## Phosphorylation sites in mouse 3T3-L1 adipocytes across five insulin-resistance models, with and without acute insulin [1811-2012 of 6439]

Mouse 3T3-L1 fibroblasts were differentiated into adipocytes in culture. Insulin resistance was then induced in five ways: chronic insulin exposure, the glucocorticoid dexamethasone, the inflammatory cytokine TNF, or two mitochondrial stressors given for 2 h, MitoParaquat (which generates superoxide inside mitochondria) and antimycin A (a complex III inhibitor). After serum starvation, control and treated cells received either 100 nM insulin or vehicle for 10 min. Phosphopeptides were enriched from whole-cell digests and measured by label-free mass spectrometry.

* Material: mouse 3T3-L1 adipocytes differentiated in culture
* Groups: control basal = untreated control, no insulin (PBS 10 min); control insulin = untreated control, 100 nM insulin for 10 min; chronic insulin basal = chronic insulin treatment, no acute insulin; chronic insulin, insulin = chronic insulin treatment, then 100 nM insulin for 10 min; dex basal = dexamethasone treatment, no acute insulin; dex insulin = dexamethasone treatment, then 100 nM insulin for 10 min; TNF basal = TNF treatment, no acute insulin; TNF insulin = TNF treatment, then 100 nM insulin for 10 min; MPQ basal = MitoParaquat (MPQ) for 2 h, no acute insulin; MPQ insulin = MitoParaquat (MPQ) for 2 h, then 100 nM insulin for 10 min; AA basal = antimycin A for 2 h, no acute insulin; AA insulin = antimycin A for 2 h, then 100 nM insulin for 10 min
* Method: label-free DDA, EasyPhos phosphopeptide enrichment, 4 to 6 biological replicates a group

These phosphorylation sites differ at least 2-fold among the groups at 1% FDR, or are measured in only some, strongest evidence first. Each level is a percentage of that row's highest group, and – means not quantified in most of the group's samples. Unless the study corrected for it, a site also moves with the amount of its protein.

| Gene name | Residue | Protein id | control basal | control insulin | chronic insulin basal | chronic insulin, insulin | dex basal | dex insulin | TNF basal | TNF insulin | MPQ basal | MPQ insulin | AA basal | AA insulin |
| --- | --- | --- | --- | --- | --- | --- | --- | --- | --- | --- | --- | --- | --- | --- |
| Fkbp15 | S1017 | Q6P9Q6 | 28 | 18 | 29 | 23 | 21 | 13 | 53 | 39 | 26 | 16 | 100 | 84 |
| Sh3d19 | S120 | Q91X43 | 57 | 69 | 69 | 100 | 6 | 15 | 91 | 90 | 54 | – | 53 | 48 |
| Pxn | S258 | Q8VI36 | 33 | 60 | 74 | 98 | 55 | 73 | 65 | 100 | 31 | 58 | 36 | 52 |
| Irs1 | T525 | P35569 | 43 | – | 11 | 9 | 7 | 70 | 23 | 100 | 29 | 46 | 25 | 58 |
| Ahnak | S5536 | E9Q616 | 41 | 59 | 68 | 85 | 26 | 34 | 66 | 100 | 43 | 57 | 36 | 49 |
| Arhgef2 | S646 | Q60875 | 60 | 58 | 34 | 36 | 24 | 28 | 81 | 100 | 39 | 40 | 57 | 69 |
| Tjp1 | Y389 | P39447 | 23 | 100 | 30 | 44 | – | 88 | 35 | 69 | 28 | 92 | – | 67 |
| Peg3 | S14 | Q3URU2 | 42 | 36 | 29 | 26 | 100 | 76 | 18 | 19 | 42 | 40 | 45 | 39 |
| Srrm2 | S1922 | Q8BTI8 | 71 | 52 | 45 | 24 | 100 | 72 | 36 | 26 | 64 | 55 | 68 | 67 |
| Fmnl3 | S174 | Q6ZPF4 | 100 | 83 | 69 | 55 | 26 | 23 | 73 | 87 | 85 | 56 | 79 | 73 |
| Nav3 | S275 | Q80TN7 | 72 | 58 | 100 | 93 | 35 | 32 | 96 | 81 | 71 | 73 | 68 | 65 |
| Eif4ebp1 | Y33 | Q60876 | 57 | 85 | 60 | 100 | 32 | 37 | 34 | 57 | 80 | 93 | 42 | 64 |
| Htt | S623 | P42859 | – | 100 | 11 | 3 | 12 | 18 | – | 55 | – | – | 3 | 29 |
| Trim47 | S393 | Q8C0E3 | 36 | 34 | 35 | 31 | 69 | 69 | 94 | 100 | 34 | 30 | 34 | 33 |
| Fryl | T1960 | F8VQ05 | 18 | 100 | 7 | – | – | 50 | 16 | 88 | 41 | 67 | 11 | 93 |
| Map1a | S1062 | Q9QYR6 | 57 | 53 | 100 | 93 | 29 | 23 | 76 | 64 | 65 | 43 | 75 | 56 |
| Ndrg3 | S333 | Q9QYF9 | 23 | 100 | 24 | 78 | 58 | 69 | 41 | 79 | 10 | 76 | 32 | 76 |
| Mef2d | S192 | Q63943 | 55 | 33 | 69 | 70 | 100 | 80 | 37 | 20 | 58 | 47 | 50 | 42 |
| Pdha1 | Y289 | P35486 | 29 | 25 | 29 | 22 | 100 | 88 | 28 | 30 | 28 | 31 | 18 | 16 |
| Nfx1 | S81 | B1AY10 | 54 | 100 | 39 | 43 | 46 | 85 | 57 | 72 | 49 | 82 | 44 | 62 |
| Epb41l2 | Y606 | O70318 | 56 | 100 | 45 | 47 | 19 | 80 | 29 | 25 | 29 | 95 | 26 | 63 |
| Ifih1 | S291 | Q8R5F7 | – | 11 | 13 | – | – | – | 100 | 78 | 20 | 8 | 27 | 6 |
| Map4 | S871 | P27546 | 35 | 21 | 24 | 22 | 46 | 48 | 42 | 30 | 39 | 48 | 100 | 71 |
| Dock11 | S1266 | A2AF47 | – | 100 | – | – | – | – | – | 36 | – | – | 2 | 60 |
| Ubxn1 | S270 | Q922Y1 | 31 | 32 | 28 | 27 | 66 | 75 | 65 | 48 | 30 | 35 | 100 | 85 |
| Cdkn1a | S78 | P39689 | 34 | 35 | 89 | 100 | 56 | 43 | 65 | 56 | 40 | 42 | 44 | 35 |
| Rnf217 | S27 | D3YYI7 | 19 | 16 | 83 | 100 | – | – | – | – | 22 | – | 12 | 21 |
| Tex264 | S243 | E9Q137 | 28 | 100 | 48 | 53 | 24 | 66 | 29 | 55 | 37 | 77 | 25 | 50 |
| Sgta | T305 | Q8BJU0 | 28 | 35 | 36 | 39 | 100 | 92 | 29 | 25 | 30 | 38 | 57 | 46 |
| Plekha6 | S967 | Q7TQG1 | 75 | 65 | 87 | 94 | 63 | 60 | 100 | 82 | 58 | 60 | 38 | 37 |
| Dab2ip | S747 | Q3UHC7 | 61 | 88 | 40 | 21 | 42 | 52 | 31 | 72 | 59 | 88 | 89 | 100 |
| Tpr | T2135 | F6ZDS4 | 31 | 67 | 26 | 20 | 35 | 100 | 28 | 46 | 29 | 76 | 40 | 64 |
| Prag1 | S722 | Q571I4 | – | 100 | 11 | 60 | – | 64 | 23 | 93 | – | 93 | – | 38 |
| Fnip1 | S907 | Q68FD7 | 44 | 36 | – | – | 24 | 17 | – | 8 | 8 | 14 | 97 | 100 |
| Plcg1 | S1248 | Q62077 | 64 | 97 | 33 | 29 | 97 | 82 | 35 | 58 | 59 | 78 | 72 | 100 |
| Bicc1 | S614 | Q99MQ1 | 67 | 63 | 69 | 50 | – | 17 | 92 | 100 | 35 | 35 | 36 | 47 |
| Bin1 | S298 | O08539 | 58 | 51 | 83 | 94 | 40 | 34 | 100 | 87 | 66 | 63 | 77 | 62 |
| Mvb12a | S168 | Q78HU3 | 71 | 62 | 85 | 79 | 100 | 69 | 63 | 53 | 60 | 47 | 35 | 33 |
| Ahnak2 | S652 | Q3URZ6 | 45 | 65 | 51 | 78 | 22 | 45 | 86 | 100 | 30 | 57 | 36 | 49 |
| Pcdh7 | T1013 | A0A0A6YY83 | 17 | 18 | 17 | – | 5 | 4 | 100 | – | 13 | 24 | – | 24 |
| Add1 | T610 | Q9QYC0 | 37 | 100 | 44 | 41 | 23 | 48 | 49 | 86 | 38 | 82 | 34 | 56 |
| Cdkn2aip | S319 | Q8BI72 | 15 | 27 | – | – | 12 | 12 | 16 | 20 | 17 | – | 100 | 89 |
| Sh3bp5l | S30 | Q99LH9 | 35 | 86 | 38 | 46 | 39 | 93 | 40 | 64 | 30 | 100 | 35 | 68 |
| Cobll1 | S516 | Q3UMF0 | 25 | 28 | 18 | 16 | 100 | 85 | 28 | 22 | 26 | 29 | 37 | 43 |
| Pdzd2 | S2195 | E9Q1M1 | – | 76 | 5 | 10 | – | 56 | – | 34 | 11 | 100 | 17 | 59 |
| Kif26b | T881 | Q7TNC6 | 100 | 67 | 41 | 38 | – | – | 87 | 69 | 45 | 19 | 24 | 31 |
| Mindy2 | S7 | Q6PDI6 | 26 | 100 | 43 | 51 | 28 | 50 | 22 | 53 | 17 | 90 | 14 | 58 |
| Eif4g3 | T441 | Q80XI3 | 38 | 49 | 27 | 38 | 43 | 100 | 16 | 28 | 31 | 43 | 22 | 31 |
| Rasl12 | S16 | Q08AT1 | 75 | 100 | 21 | 16 | 33 | 27 | 41 | 62 | 71 | 83 | 40 | 53 |
| Mphosph8 | S379 | Q3TYA6 | 53 | 100 | 22 | – | 42 | 86 | 47 | 72 | 37 | 72 | 29 | 65 |
| Rai1 | S1332 | Q61818 | 77 | 100 | 38 | 25 | 39 | 64 | 57 | 58 | 61 | 75 | 45 | 74 |
| Camsap2 | T838 | Q8C1B1 | – | 47 | – | – | – | 100 | 13 | 23 | – | 62 | 10 | 32 |
| Dld | T435 | O08749 | 64 | 55 | 63 | 78 | 21 | 26 | 100 | 88 | 64 | 65 | 57 | 56 |
| Irf2bp2 | T387 | E9Q1P8 | 70 | 21 | 100 | 81 | 59 | 42 | 74 | 45 | 67 | 29 | 11 | 9 |
| Gab2 | T388 | Q9Z1S8 | – | 25 | – | – | 45 | 100 | – | 19 | – | 43 | – | 40 |
| Snx2 | S94 | Q9CWK8 | 75 | – | 100 | 59 | 14 | – | 58 | – | 86 | 4 | 59 | 17 |
| Mrtfa | T842 | Q8K4J6 | 9 | – | 11 | 23 | 17 | – | 15 | 100 | 6 | 66 | 17 | 35 |
| Phldb2 | S156 | Q8K1N2 | 63 | 68 | 45 | 71 | 17 | 40 | 92 | 100 | 56 | 67 | 47 | 52 |
| Epb41l1 | S540 | Q9Z2H5 | 30 | 72 | 30 | 35 | 15 | 100 | 18 | 70 | 32 | 97 | 23 | 91 |
| Aak1 | T604 | Q3UHJ0 | 50 | 45 | 57 | 56 | 100 | 89 | 59 | 51 | 46 | 45 | 46 | 45 |
| Nr2c2 | S219 | P49117 | 35 | 70 | 31 | 26 | 51 | 100 | 31 | 37 | 28 | 60 | 24 | 39 |
| Synrg | S1067 | Q5SV85 | 28 | 71 | 56 | 87 | 70 | 100 | 56 | 79 | 37 | 74 | 53 | 73 |
| Map4k4 | S629 | P97820 | 74 | 65 | 57 | 56 | 26 | 29 | 86 | 100 | 64 | 55 | 56 | 50 |
| Zranb2 | S290 | Q9R020 | 64 | 30 | 100 | 64 | 89 | 45 | 79 | 36 | 83 | 43 | 84 | 52 |
| Pam | S924 | P97467 | – | – | – | – | 12 | – | – | – | – | – | 100 | 77 |
| Gab1 | Y660 | Q9QYY0 | – | 91 | – | 23 | – | 100 | – | 50 | – | 100 | – | 55 |
| Cblb | S977 | Q3TTA7 | – | 43 | – | 13 | – | 100 | – | 53 | – | 54 | – | 30 |
| Thrap3 | S211 | Q569Z6 | 66 | 69 | 12 | 29 | 28 | 25 | 94 | 100 | 62 | 86 | 40 | 57 |
| Zranb2 | S294 | Q9R020 | 63 | 30 | 100 | 64 | 88 | 45 | 78 | 35 | 83 | 43 | 83 | 52 |
| Stx12 | S139 | Q9ER00 | 15 | 66 | 21 | 51 | 24 | 65 | 29 | 100 | 16 | 81 | 21 | 55 |
| Lemd2 | S5 | Q6DVA0 | 40 | 25 | 15 | 10 | 54 | 30 | 100 | 76 | 35 | 26 | 26 | 16 |
| Bckdk | S33 | O55028 | 35 | 41 | 60 | 36 | 85 | 100 | 15 | 16 | 32 | 43 | 44 | 58 |
| Srp14 | S45 | P16254 | 42 | 39 | 47 | 46 | 100 | 89 | 41 | 36 | 58 | 50 | 45 | 44 |
| Fam8a1 | S45 | Q3URQ4 | 47 | 100 | 36 | 33 | 29 | 55 | 44 | 79 | 32 | 67 | 31 | 59 |
| Prrc2a | Y1092 | Q7TSC1 | 56 | 10 | 73 | 47 | 61 | – | 84 | 24 | 64 | 11 | 100 | 59 |
| Micall1 | S628 | Q8BGT6 | 55 | 46 | 61 | 76 | 75 | 100 | 57 | 47 | 55 | 55 | 49 | 42 |
| Srrm1 | S674 | Q52KI8 | 71 | 44 | 42 | 23 | 100 | 66 | 32 | 17 | 78 | 58 | 87 | 92 |
| Cep170b | T338 | Q80U49 | 60 | 29 | 36 | 23 | 100 | 57 | 72 | 36 | 63 | 41 | 56 | 31 |
| Ldb3 | S123 | Q9JKS4 | 53 | 65 | 100 | 76 | 16 | 20 | 89 | 76 | 65 | 46 | 42 | 54 |
| Fndc3b | S208 | Q6NWW9 | 67 | 58 | 78 | 74 | 38 | 35 | 100 | 98 | 55 | 51 | 52 | 47 |
| Sash1 | S831 | P59808 | 40 | 35 | 38 | 39 | 59 | 48 | 100 | 88 | 46 | 41 | 44 | 39 |
| Sh3kbp1 | S555 | Q8R550 | 55 | 48 | 78 | 84 | 45 | 33 | 100 | 81 | 64 | 61 | 69 | 57 |
| Slain2 | S354 | Q8CI08 | 66 | 37 | 100 | 87 | 58 | 28 | 72 | 43 | 82 | 51 | 69 | 36 |
| Lmna | T394 | P48678 | 14 | 27 | 26 | 11 | 90 | 100 | 22 | 20 | 27 | 26 | 31 | 25 |
| Sipa1l3 | S94 | G3X9J0 | 68 | 32 | 99 | 100 | 31 | 22 | 60 | 45 | 61 | 27 | 49 | 36 |
| C2cd2 | S514 | E9Q3C1 | 40 | 41 | 10 | 16 | 100 | 92 | 40 | 38 | 50 | 32 | 30 | 43 |
| Smad6 | S148 | O35182 | 95 | 96 | 100 | 79 | 33 | 27 | 77 | 75 | 94 | 65 | 87 | 96 |
| Srrm2 | S1924 | Q8BTI8 | 76 | 52 | 50 | 28 | 100 | 73 | 43 | 32 | 65 | 50 | 65 | 70 |
| Fam83h | S970 | Q148V8 | 57 | 70 | 41 | 18 | 97 | 100 | 70 | 58 | 64 | 53 | 34 | 26 |
| Lbr | S103 | Q3U9G9 | 89 | 72 | 100 | 91 | 27 | 26 | 76 | 78 | 74 | 55 | 61 | 62 |
| MGI:2140680 | S173 | Q80WR5 | 31 | 29 | 36 | 39 | 100 | 41 | 49 | 23 | 9 | 23 | 89 | 57 |
| Zfp36l1 | S92 | P23950 | – | 52 | – | – | 20 | 100 | – | 88 | – | 43 | – | 40 |
| Bcl10 | S138 | Q9Z0H7 | 28 | 31 | 46 | 47 | 50 | 44 | 71 | 70 | 28 | 36 | 100 | 91 |
| Pcdh1 | S951 | Q8CFX3 | 81 | 44 | 62 | 70 | 19 | – | 82 | 44 | 100 | 76 | 77 | 55 |
| Irs2 | S1190 | P81122 | 6 | 92 | – | 18 | 7 | 100 | 5 | – | – | 44 | 5 | 15 |
| Pi4k2a | S47 | Q2TBE6 | 100 | 43 | 85 | 75 | 56 | 35 | 69 | 39 | 79 | 35 | 81 | 42 |
| Srrm2 | S1927 | Q8BTI8 | 76 | 52 | 50 | 27 | 100 | 73 | 43 | 32 | 65 | 50 | 65 | 70 |
| Ctnnd1 | S230 | P30999 | 56 | 37 | 50 | 33 | 58 | 45 | 100 | 69 | 56 | 41 | 58 | 36 |
| Mast2 | S1367 | Q60592 | 71 | 62 | 87 | 74 | 100 | 76 | 66 | 51 | 61 | 53 | 33 | 33 |
| Lmna | S573 | P48678 | 35 | 34 | 30 | 27 | 100 | 79 | 26 | 31 | 32 | 34 | 28 | 32 |
| Slc26a6 | S751 | Q8CIW6 | 96 | 89 | 80 | 100 | 28 | 31 | 50 | 62 | 93 | 84 | 71 | 76 |
| Ncor1 | S2348 | Q60974 | 38 | 98 | 29 | 56 | 51 | 95 | 37 | 83 | 26 | 100 | 33 | 72 |
| Lpin2 | S243 | Q99PI5 | 56 | 40 | 100 | 79 | – | 10 | 74 | 75 | 47 | 29 | 38 | 35 |
| Map1b | S1293 and/or T1297 | P14873 | 61 | 48 | 84 | 74 | 47 | 10 | 100 | 79 | 75 | 55 | 66 | 37 |
| Pbx2 | S330 | O35984 | 80 | 36 | 86 | 57 | 100 | 59 | 86 | 39 | 79 | 40 | 85 | 43 |
| Ppp1r13l | S187 | Q5I1X5 | 34 | 90 | 63 | 97 | 35 | 100 | 9 | 97 | 19 | 83 | 48 | 66 |
| Gigyf1 | S24 | Q99MR1 | 11 | 87 | 7 | 26 | 19 | 100 | 10 | 46 | 7 | 66 | 7 | 51 |
| Srsf3 | S154 | P84104 | 55 | 41 | 23 | 27 | 99 | 78 | 100 | 71 | 79 | 68 | 90 | 77 |
| C2cd2 | S649 | E9Q3C1 | 98 | 46 | 31 | 27 | 100 | 72 | 76 | 58 | 86 | 43 | 56 | 42 |
| Slc38a2 | S21 | Q8CFE6 | 39 | 20 | 89 | 100 | 7 | 20 | 19 | 56 | 28 | 32 | 16 | 15 |
| Vmn1r210 | S151 | Q8R274 | 95 | – | 35 | 25 | 100 | 70 | 50 | 29 | 78 | 33 | 53 | 26 |
| Atg2b | S496 | Q80XK6 | 57 | 100 | 51 | 45 | 51 | 80 | 34 | 57 | 49 | 77 | 38 | 67 |
| Frs2 | T457 | Q8C180 | – | 11 | 100 | – | – | 15 | – | 32 | – | 15 | – | – |
| Gprc5b | S369 | Q923Z0 | 89 | 92 | 99 | 93 | 32 | 32 | 58 | 64 | 89 | 89 | 90 | 100 |
| Tns1 | S167 | E9Q0S6 | 15 | 42 | 8 | – | 53 | 100 | 5 | 20 | – | 32 | 44 | 73 |
| Map4 | S475 | P27546 | 50 | 41 | 74 | 81 | 37 | 33 | 100 | 84 | 44 | 47 | 49 | 44 |
| Ppp2r5a | S41 | Q6PD03 | 91 | 95 | 100 | 96 | 35 | 39 | 39 | 50 | 84 | 87 | 53 | 60 |
| Hnrnpm | S431 | Q9D0E1 | 37 | 40 | 33 | 33 | 49 | 43 | 66 | 59 | 38 | 45 | 91 | 100 |
| Pcdh18 | T784 | Q8VHR0 | 71 | 33 | 58 | 45 | 6 | 19 | 82 | 32 | 32 | 100 | 58 | 25 |
| Cebpb | T188 | P28033 | 17 | 66 | 19 | 21 | 27 | 100 | 27 | 79 | 14 | 99 | 7 | 50 |
| Ostm1 | S326 | Q8BGT0 | – | 28 | – | – | 92 | 100 | 38 | 11 | – | 57 | 73 | 47 |
| Kctd15 | S35 | Q8K0E1 | 26 | 27 | 36 | 42 | 59 | 100 | 34 | 24 | 27 | 28 | 41 | 25 |
| Niban2 | S695 | Q8R1F1 | 25 | 40 | 17 | 36 | 39 | 100 | 30 | 46 | 23 | 31 | 24 | 23 |
| Tjp2 | S968 | Q9Z0U1 | 61 | 62 | 100 | 98 | 46 | 43 | 95 | 88 | 61 | 57 | 57 | 55 |
| Aspscr1 | T278 | Q8VBT9 | 9 | – | 12 | – | 10 | – | 14 | 100 | 7 | – | 11 | – |
| Tbc1d4 | S607 | Q8BYJ6 | 52 | 69 | 43 | 43 | 43 | 100 | 28 | 28 | 37 | 49 | 15 | 23 |
| Arhgap35 | S1179 | Q91YM2 | 91 | 76 | 70 | 59 | 31 | 30 | 91 | 100 | 76 | 61 | 75 | 65 |
| Isyna1 | S524 | Q9JHU9 | 55 | 65 | 50 | 52 | 25 | 41 | 92 | 100 | 46 | 55 | 43 | 53 |
| Raph1 | T614 | F2Z3U3 | – | 79 | – | 26 | – | – | 9 | 64 | – | 100 | – | 88 |
| Chchd3 | S29 | Q9CRB9 | 41 | 36 | 35 | 28 | 100 | 97 | 81 | 74 | 45 | 55 | 47 | 41 |
| Sipa1l2 | S163 | Q80TE4 | 86 | 84 | 98 | 100 | 34 | 36 | 48 | 59 | 86 | 74 | 62 | 68 |
| Cast | S655 | P51125 | 51 | 42 | 66 | 79 | 25 | 10 | 82 | 51 | 57 | 63 | 100 | 72 |
| Toe1 | S349 | Q9D2E2 | 17 | 100 | – | 18 | 16 | 69 | – | 53 | 14 | 81 | 18 | 52 |
| Stmn1 | S63 | P54227 | 23 | 19 | 35 | 26 | 17 | 13 | 100 | 91 | 18 | 18 | 28 | 17 |
| Dync1li1 | T513 | Q8R1Q8 | 16 | 100 | 16 | 30 | 16 | 96 | 36 | 65 | 7 | 67 | 13 | 49 |
| Ddi2 | S128 | A2ADY9 | 9 | 38 | 11 | 20 | 27 | 100 | 11 | 59 | 9 | 68 | 11 | 73 |
| Pfkl | S775 | P12382 | 48 | 67 | 31 | 31 | 38 | 48 | 23 | 44 | 39 | 49 | 60 | 100 |
| Ripor1 | S347 | Q68FE6 | 52 | 100 | 47 | 64 | 21 | 53 | 38 | 88 | 51 | 79 | 33 | 60 |
| Araf | S255 | P04627 | 55 | 100 | 28 | 52 | 24 | 93 | 33 | 79 | 42 | 95 | 31 | 59 |
| Resf1 | S1142 | Q5DTW7 | – | – | – | – | – | – | 100 | 68 | – | – | – | 6 |
| Itsn1 | S334 | Q9Z0R4 | 49 | 54 | 100 | 93 | 37 | 35 | 43 | 39 | 48 | 46 | 56 | 50 |
| Epb41l2 | S630 | O70318 | – | 21 | – | – | 50 | 24 | 11 | 17 | – | – | 96 | 100 |
| Pcbp1 | S231 | P60335 | – | 100 | – | 55 | – | 81 | – | 52 | 10 | 89 | 14 | 26 |
| Cacng7 | S273 | P62956 | 19 | 100 | – | 13 | – | 39 | – | – | – | 92 | – | 57 |
| Jade1 | S735 | Q6ZPI0 | 36 | 85 | 18 | 26 | 30 | 100 | 30 | 54 | – | 73 | – | 52 |
| Pparg | S112 | P37238 | 66 | 99 | 43 | 39 | 88 | 100 | 34 | 50 | 58 | 75 | 53 | 71 |
| Btf3l4 | S109 | Q9CQH7 | 18 | 26 | 23 | 41 | 100 | 81 | 45 | 34 | 42 | 40 | 78 | 55 |
| Wiz | S1045 | O88286 | 39 | 93 | 52 | 52 | 38 | 100 | 44 | 73 | 40 | 85 | 26 | 47 |
| Ccs | S267 | Q9WU84 | 55 | 65 | 62 | 32 | 100 | 94 | 59 | 41 | 62 | 57 | 50 | 50 |
| Adgra2 | S973 | Q91ZV8 | 78 | 46 | 33 | 14 | 33 | 22 | 77 | 100 | 57 | 46 | 25 | 43 |
| Zfand3 | S129 | Q497H0 | 33 | 25 | 39 | 33 | 35 | – | 100 | 88 | 32 | 24 | 32 | – |
| Mbd3 | S85 | Q9Z2D8 | 41 | 78 | 39 | 54 | 56 | 100 | 50 | 77 | 36 | 92 | 32 | 60 |
| Creb3l2 | S191 | Q8BH52 | 38 | 45 | 49 | 100 | 25 | 32 | 34 | 50 | 32 | 51 | 19 | 27 |
| Agap3 | T477 | Q8VHH5 | 19 | 89 | – | 47 | – | 50 | 20 | – | 23 | 100 | 21 | 57 |
| Rtn4 | S16 | Q99P72 | 73 | 58 | 92 | 100 | 38 | 37 | 77 | 74 | 69 | 68 | 68 | 64 |
| Igbp1 | S291 | Q61249 | – | 50 | – | 24 | 29 | 73 | – | 44 | – | 51 | 80 | 100 |
| Dnaja2 | S394 | Q9QYJ0 | 37 | 64 | 81 | 86 | 100 | 58 | 85 | 60 | 27 | 34 | 23 | 28 |
| Map3k1 | S150 and/or S155 | P53349 | 24 | 100 | 33 | 82 | 32 | 64 | 29 | 83 | 9 | 93 | 24 | 37 |
| Aak1 | S635 | Q3UHJ0 | 38 | 25 | 41 | 31 | 100 | 85 | 62 | 37 | 41 | 28 | 62 | 40 |
| Srrm1 | S624 | Q52KI8 | 67 | 49 | 47 | 31 | 100 | 75 | 27 | 17 | 74 | 57 | 72 | 87 |
| Rad23b | S160 | P54728 | 25 | 92 | 40 | 49 | 30 | 86 | 30 | 100 | 18 | 85 | 23 | – |
| Syne2 | S6379 | Q6ZWQ0 | – | 100 | 18 | 30 | 14 | 50 | 11 | 48 | 9 | 93 | – | 53 |
| Irs1 | S318 | P35569 | 68 | 20 | – | – | 42 | 12 | 14 | 19 | 56 | 16 | 100 | 93 |
| Tnks1bp1 | S1657 | P58871 | 40 | 89 | 57 | 72 | 52 | 82 | 49 | 81 | 40 | 100 | 33 | 67 |
| Wiz | S1050 | O88286 | 38 | 94 | 52 | 46 | 39 | 100 | 48 | 73 | 39 | 86 | 34 | 47 |
| Optn | S530 | Q8K3K8 | – | 62 | – | 27 | – | 64 | 27 | 57 | 16 | 100 | – | 57 |
| Irf2bp2 | S382 | E9Q1P8 | 70 | 24 | 100 | 74 | 51 | 10 | 82 | 43 | 67 | 32 | 26 | 26 |
| Esyt2 | S682 | Q3TZZ7 | 53 | 38 | 26 | 21 | 100 | 80 | 35 | 33 | 50 | 33 | 54 | 47 |
| Nck1 | S85 | Q99M51 | 56 | 68 | 43 | 29 | 61 | 62 | 100 | 91 | 56 | 57 | 46 | 59 |
| Srrm1 | S626 | Q52KI8 | 67 | 49 | 48 | 31 | 100 | 75 | 27 | 17 | 73 | 57 | 72 | 87 |
| Grb10 | S103 | Q60760 | – | 100 | – | 43 | – | 49 | – | 27 | 7 | 28 | – | 22 |
| Lmna | S395 | P48678 | 12 | 22 | 9 | 10 | 100 | 58 | 12 | 11 | 20 | 23 | 24 | 18 |
| Cep170 | S1040 | Q6A065 | 69 | 21 | 100 | 66 | 52 | 23 | 79 | 31 | 99 | 36 | 90 | 58 |
| Pdzd2 | S2363 | E9Q1M1 | – | 53 | – | – | 29 | 51 | 10 | 13 | 20 | 31 | 89 | 100 |
| Marf1 | S71 | Q8BJ34 | 22 | – | – | 33 | 23 | – | 14 | – | 22 | – | 15 | 100 |
| Bcar3 | S365 | Q9QZK2 | 40 | 26 | 24 | 26 | 46 | 23 | 26 | 23 | – | 22 | 100 | 83 |
| Phldb2 | S465 | Q8K1N2 | 75 | 76 | 64 | 70 | 36 | 31 | 100 | 90 | 58 | 53 | 52 | 58 |
| Mef2d | S180 | Q63943 | 89 | 76 | 100 | 90 | 94 | 76 | 65 | 38 | 88 | 82 | 63 | 55 |
| Sorbs1 | S254 | Q62417 | 25 | 79 | 51 | 72 | 68 | 100 | 38 | 92 | 24 | 91 | 21 | 45 |
| Tomm34 | S186 | Q9CYG7 | 63 | 85 | 80 | 75 | 41 | 54 | 100 | 97 | 52 | 74 | 56 | 67 |
| Cd44 | S754 | P15379 | 10 | 11 | 19 | 25 | – | – | 100 | 77 | 7 | 12 | 11 | 10 |
| Stk39 | S383 | Q9Z1W9 | 70 | 89 | 95 | 100 | 29 | – | 46 | 59 | 66 | 85 | 61 | 70 |
| Frs2 | S161 | Q8C180 | – | 100 | 19 | 70 | – | 28 | 14 | – | – | 66 | – | 30 |
| Irs2 | S907 | P81122 | 72 | 56 | 36 | 35 | 87 | 100 | 56 | 49 | 58 | 61 | 62 | 57 |
| Tpm1 | S206 | P58771 | 20 | 18 | 28 | 29 | 14 | 11 | 100 | 86 | 34 | 23 | 29 | 27 |
| Srrm2 | S1650 | Q8BTI8 | 55 | 74 | 42 | 31 | 100 | 93 | 32 | 33 | 47 | 80 | 57 | 91 |
| Huwe1 | S3758 | Q7TMY8 | 50 | 55 | 16 | 30 | 28 | 52 | 19 | 31 | 42 | 52 | 78 | 100 |
| Gtf2f1 | T389 | Q3THK3 | 47 | 28 | 54 | 47 | 100 | 65 | 68 | 34 | 50 | 42 | 51 | 36 |
| Rreb1 | S42 | Q3UH06 | 23 | 95 | 14 | 12 | 16 | 100 | 35 | 57 | 14 | 90 | 44 | 51 |
| Gtf2f1 | S385 | Q3THK3 | 47 | 28 | 54 | 47 | 100 | 65 | 68 | 34 | 51 | 42 | 51 | 36 |
| Map4 | S1046 | P27546 | 62 | 55 | 81 | 91 | 35 | 35 | 100 | 85 | 82 | 81 | 84 | 74 |
| MGI:1921461 | T971 | Q3TEI4 | 86 | 10 | – | 53 | 51 | 27 | 100 | 17 | 84 | 9 | 72 | 29 |
| Ivns1abp | S336 | Q920Q8 | 73 | 69 | 36 | 29 | 77 | 100 | 11 | 16 | – | 40 | 50 | 83 |
| Cpeb2 | S24 | Q812E0 | 34 | 48 | 49 | 41 | 89 | 100 | 25 | 34 | 30 | 43 | 30 | 37 |
| Dock7 | S180 | Q8R1A4 | 52 | 100 | 35 | 46 | 30 | 53 | 45 | 85 | 41 | 83 | 38 | 71 |
| M6pr | S268 | P24668 | 61 | 45 | 97 | 100 | 44 | 37 | 85 | 80 | 71 | 64 | 79 | 73 |
| Mef2d | S251 | Q63943 | 73 | 61 | 100 | 97 | 99 | 78 | 65 | 43 | 71 | 63 | 57 | 56 |
| Ube2m | S28 | P61082 | – | – | – | – | 27 | 22 | – | – | – | – | 100 | 83 |
| Fam117b | S399 | Q3U3E2 | – | 5 | 100 | 91 | 38 | 31 | 47 | 31 | – | 26 | 39 | 27 |
| Mcm2 | S41 | P97310 | 46 | 40 | 32 | 36 | 33 | 29 | 100 | 98 | 40 | 34 | 41 | 39 |
| Cavin3 | S4 | Q91VJ2 | 64 | 51 | 37 | 33 | 100 | 85 | 69 | 66 | 60 | 55 | 63 | 55 |
| Tns1 | S1081 | E9Q0S6 | 20 | 71 | 7 | 31 | 15 | 100 | 20 | 34 | 18 | 68 | 12 | 38 |